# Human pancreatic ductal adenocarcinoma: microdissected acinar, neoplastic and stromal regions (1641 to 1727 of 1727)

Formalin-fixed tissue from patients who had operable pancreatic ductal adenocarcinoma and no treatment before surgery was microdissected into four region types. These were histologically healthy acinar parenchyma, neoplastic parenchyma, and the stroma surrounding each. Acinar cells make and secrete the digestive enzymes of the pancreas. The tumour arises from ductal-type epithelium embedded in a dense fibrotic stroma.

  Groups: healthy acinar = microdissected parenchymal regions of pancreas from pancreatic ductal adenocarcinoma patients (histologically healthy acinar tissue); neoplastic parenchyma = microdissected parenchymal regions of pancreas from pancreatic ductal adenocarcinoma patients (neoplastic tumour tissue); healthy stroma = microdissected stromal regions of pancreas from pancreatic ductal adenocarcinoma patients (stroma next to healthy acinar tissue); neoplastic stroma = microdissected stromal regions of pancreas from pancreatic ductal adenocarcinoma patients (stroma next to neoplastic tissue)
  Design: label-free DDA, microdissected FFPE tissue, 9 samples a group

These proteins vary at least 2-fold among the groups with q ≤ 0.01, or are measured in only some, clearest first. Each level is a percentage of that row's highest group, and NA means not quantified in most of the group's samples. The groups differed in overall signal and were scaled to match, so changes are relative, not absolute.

| gene name | name | healthy acinar | neoplastic parenchyma | healthy stroma | neoplastic stroma |
| --- | --- | --- | --- | --- | --- |
| MFSD1 | Lysosomal dipeptide transporter MFSD1 | 48 | 40 | 69 | 100 |
| CAPN2 | Calpain-2 catalytic subunit | 45 | 85 | 56 | 100 |
| ILK | Scaffold protein ILK | 71 | 42 | 86 | 100 |
| ABCE1 | ATP-binding cassette sub-family E member 1 | 96 | 43 | 100 | 74 |
| PMPCA | Mitochondrial-processing peptidase subunit alpha | 100 | 79 | 43 | 45 |
| SNX5 | Sorting nexin-5 | 100 | 41 | 97 | 49 |
| SCAF8 | SR-related and CTD-associated factor 8 | 40 | 66 | 92 | 100 |
| KARS1 | Lysine--tRNA ligase | 100 | 46 | 65 | 78 |
| UQCR10 | Cytochrome b-c1 complex subunit 9 | 100 | 80 | 44 | 48 |
| CARHSP1 | Calcium-regulated heat-stable protein 1 | 100 | 91 | 43 | 62 |
| CHMP2B | Charged multivesicular body protein 2b | 43 | 88 | 100 | 78 |
| EXOC6B | Exocyst complex component 6B | 100 | 56 | 89 | 41 |
| SNU13 | NHP2-like protein 1 | 100 | 70 | 53 | 44 |
| COG3 | Conserved oligomeric Golgi complex subunit 3 | 100 | 90 | 41 | 56 |
| PCBD1 | Pterin-4-alpha-carbinolamine dehydratase | 100 | 65 | 45 | 45 |
| BPNT2 | Golgi-resident adenosine 3',5'-bisphosphate 3'-phosphatase | 100 | 71 | 46 | 42 |
| SPTLC1 | Serine palmitoyltransferase 1 | 100 | 65 | 61 | 42 |
| LYPLA1 | Acyl-protein thioesterase 1 | 65 | 100 | 47 | 44 |
| FERMT3 | Fermitin family homolog 3 | 44 | 57 | 96 | 100 |
| TAP1 | Antigen peptide transporter 1 | 42 | 94 | 69 | 100 |
| OSTF1 | Osteoclast-stimulating factor 1 | 46 | 41 | 100 | 64 |
| PKP2 | Plakophilin-2 | 80 | 100 | 43 | 42 |
| LAMC1 | Laminin subunit gamma-1 | 57 | 41 | 100 | 89 |
| CCAR2 | Cell cycle and apoptosis regulator protein 2 | 100 | 71 | 48 | 56 |
| ACO2 | Aconitate hydratase, mitochondrial | 100 | 63 | 49 | 55 |
| CPSF2 | Cleavage and polyadenylation specificity factor subunit 2 | 42 | 100 | 52 | 61 |
| ALDOC | Fructose-bisphosphate aldolase C | 49 | 86 | 64 | 100 |
| HDGF | Hepatoma-derived growth factor | 100 | 71 | 43 | 45 |
| NDUFS8 | NADH dehydrogenase [ubiquinone] iron-sulfur protein 8, mitochondrial | 100 | 71 | 49 | 46 |
| RPRD1B | Regulation of nuclear pre-mRNA domain-containing protein 1B | 44 | 100 | 44 | 45 |
| NDUFB10 | NADH dehydrogenase [ubiquinone] 1 beta subcomplex subunit 10 | 100 | 88 | 63 | 50 |
| FKBP4 | Peptidyl-prolyl cis-trans isomerase FKBP4 | 82 | 100 | 43 | 55 |
| ARMC9 | LisH domain-containing protein ARMC9 | 49 | 100 | NA | NA |
| RPS14 | Small ribosomal subunit protein uS11 | 100 | 58 | 54 | 47 |
| PFDN6 | Prefoldin subunit 6 | 100 | 82 | 76 | 42 |
| UROD | Uroporphyrinogen decarboxylase | 100 | 60 | 65 | 43 |
| ISOC1 | Isochorismatase domain-containing protein 1 | 100 | 69 | 50 | 42 |
| MMUT | Methylmalonyl-CoA mutase, mitochondrial | 100 | 95 | 43 | 51 |
| YY1 | Transcriptional repressor protein YY1 | 96 | 100 | 74 | 47 |
| UFL1 | E3 UFM1-protein ligase 1 | 100 | 46 | 55 | 44 |
| CTBP2 | C-terminal-binding protein 2 | 100 | 81 | 47 | 43 |
| ITGB1 | Integrin beta-1 | 48 | 69 | 81 | 100 |
| MARCHF5 | E3 ubiquitin-protein ligase MARCHF5 | 88 | 100 | 47 | 44 |
| CALU | Calumenin | 46 | 55 | 71 | 100 |
| ABCC3 | ATP-binding cassette sub-family C member 3 | 55 | 100 | 44 | 52 |
| NDUFA13 | NADH dehydrogenase [ubiquinone] 1 alpha subcomplex subunit 13 | 100 | 74 | 53 | 47 |
| VPS16 | Vacuolar protein sorting-associated protein 16 homolog | 50 | 54 | 100 | 92 |
| MRPL1 | Large ribosomal subunit protein uL1m | 100 | 84 | 45 | 51 |
| RRM2B | Ribonucleoside-diphosphate reductase subunit M2 B | 46 | 62 | 86 | 100 |
| EHD3 | EH domain-containing protein 3 | 91 | 46 | 100 | 87 |
| YWHAZ | 14-3-3 protein zeta/delta | 44 | 100 | 66 | 76 |
| ATP5ME | ATP synthase F(0) complex subunit e, mitochondrial | 100 | 61 | 51 | 44 |
| COX7A1 | Cytochrome c oxidase subunit 7A1, mitochondrial | 100 | 46 | NA | NA |
| RBMXL1 | RNA binding motif protein, X-linked-like-1 | 100 | 98 | 44 | 69 |
| VDAC2 | Non-selective voltage-gated ion channel VDAC2 | 100 | 79 | 48 | 55 |
| ANP32B | Acidic leucine-rich nuclear phosphoprotein 32 family member B | 100 | 94 | 46 | 51 |
| UBE2N | Ubiquitin-conjugating enzyme E2 N | 100 | 47 | 57 | 64 |
| SCRIB | Protein scribble homolog | 72 | 100 | 57 | 47 |
| SH3GLB2 | Endophilin-B2 | 100 | 92 | 49 | 50 |
| MACF1 | Microtubule-actin cross-linking factor 1, isoforms 1/2/3/4/5 | 45 | 52 | 64 | 100 |
| UBAP2L | Ubiquitin-associated protein 2-like | 75 | 100 | 45 | 45 |
| FKBP15 | FK506-binding protein 15 | 46 | 57 | 100 | 86 |
| TPBG | Trophoblast glycoprotein | 49 | 70 | 71 | 100 |
| GMFB | Glia maturation factor beta | 48 | 58 | 100 | 82 |
| DBT | Lipoamide acyltransferase component of branched-chain alpha-keto acid dehydrogenase complex, mitochondrial | 100 | 54 | 49 | 47 |
| RBM8A | RNA-binding protein 8A | 69 | 100 | 49 | 50 |
| COTL1 | Coactosin-like protein | 47 | 65 | 100 | 74 |
| DHCR7 | 7-dehydrocholesterol reductase | 47 | 100 | 90 | 73 |
| EIF3C | Eukaryotic translation initiation factor 3 subunit C | 100 | 53 | 49 | 49 |
| TXNRD2 | Thioredoxin reductase 2, mitochondrial | 100 | 64 | 46 | 71 |
| FUBP1 | Far upstream element-binding protein 1 | 86 | 100 | 48 | 68 |
| HNRNPUL2 | Heterogeneous nuclear ribonucleoprotein U-like protein 2 | 64 | 100 | 49 | 54 |
| FAH | Fumarylacetoacetase | 100 | 66 | 89 | 48 |
| EIF4H | Eukaryotic translation initiation factor 4H | 100 | 51 | 51 | 48 |
| COPS7A | COP9 signalosome complex subunit 7a | 100 | 48 | 69 | 69 |
| SNRPD2 | Small nuclear ribonucleoprotein Sm D2 | 50 | 73 | 100 | 94 |
| SLC66A3 | Solute carrier family 66 member 3 | 100 | 48 | 67 | 49 |
| PDIA5 | Protein disulfide-isomerase A5 | 91 | 49 | 100 | 77 |
| CCDC93 | Coiled-coil domain-containing protein 93 | 100 | 56 | 47 | 70 |
| VPS28 | Vacuolar protein sorting-associated protein 28 homolog | 57 | 100 | 49 | 50 |
| SLC25A3 | Solute carrier family 25 member 3 | 88 | 100 | 48 | 56 |
| ACP1 | Low molecular weight phosphotyrosine protein phosphatase | 100 | 86 | 49 | 52 |
| REEP6 | Receptor expression-enhancing protein 6 | 100 | 49 | NA | NA |
| PLVAP | Plasmalemma vesicle-associated protein | 93 | 100 | 94 | 49 |
| XDH | Xanthine dehydrogenase/oxidase | 66 | 100 | 49 | 55 |
| OSGEP | tRNA N6-adenosine threonylcarbamoyltransferase | 100 | 97 | 60 | 49 |
| SNX6 | Sorting nexin-6 | 49 | 69 | 100 | 89 |